## Proteome of human primary myoblasts infected with two Zika virus isolates at 24 and 48 hours

Primary human myoblasts, the proliferating muscle precursor cells, were either mock-infected or infected with one of two Zika virus isolates: Pf13, an Asian-lineage strain from French Polynesia, or Sen91, an African-lineage strain from Senegal. Infection was at a multiplicity of 1, and cells were harvested 24 or 48 hours later. Zika is a mosquito-borne flavivirus whose genome encodes a single polyprotein that is cleaved into viral proteins, and myalgia is a common symptom of the disease. Myoblasts support productive infection, while differentiated myotubes resist it.

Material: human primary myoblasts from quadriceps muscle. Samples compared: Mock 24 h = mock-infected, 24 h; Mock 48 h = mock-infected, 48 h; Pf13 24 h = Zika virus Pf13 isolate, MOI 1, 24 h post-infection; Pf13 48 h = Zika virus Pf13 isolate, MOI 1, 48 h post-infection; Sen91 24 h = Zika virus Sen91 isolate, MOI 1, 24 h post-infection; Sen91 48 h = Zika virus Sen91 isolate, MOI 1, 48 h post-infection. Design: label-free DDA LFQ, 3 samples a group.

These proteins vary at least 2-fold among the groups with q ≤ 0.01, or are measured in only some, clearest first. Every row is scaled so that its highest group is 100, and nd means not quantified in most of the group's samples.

- polyprotein (ANN44857.1) from Zika virus; Mock 24 h = nd, Mock 48 h = nd, Pf13 24 h = 2, Pf13 48 h = 99, Sen91 24 h = <1, Sen91 48 h = 100
- Ubiquitin-like protein ISG15 (ISG15); Mock 24 h = 23, Mock 48 h = 20, Pf13 24 h = 30, Pf13 48 h = 100, Sen91 24 h = 18, Sen91 48 h = 29
- Programmed cell death protein 4 (PDCD4); Mock 24 h = 34, Mock 48 h = 100, Pf13 24 h = 49, Pf13 48 h = 86, Sen91 24 h = 45, Sen91 48 h = 90
- Periostin (POSTN); Mock 24 h = 81, Mock 48 h = 37, Pf13 24 h = 100, Pf13 48 h = 72, Sen91 24 h = 86, Sen91 48 h = 81
- G1/S-specific cyclin-D1 (CCND1); Mock 24 h = 100, Mock 48 h = 36, Pf13 24 h = 99, Pf13 48 h = 43, Sen91 24 h = 75, Sen91 48 h = 56

The Zika polyprotein is barely detected at 24 hours and is high at 48 hours with both isolates. The interferon-induced ubiquitin-like protein ISG15 rises most strongly with Pf13 at 48 hours, whereas cyclin D1 is higher at 24 hours than at 48 hours in every condition, including mock, which points to time in culture rather than infection; only a minority of cells are infected, so changes are diluted by uninfected cells. The three replicates per condition are repeat cultures of myoblasts from a single donor, not cells from different individuals.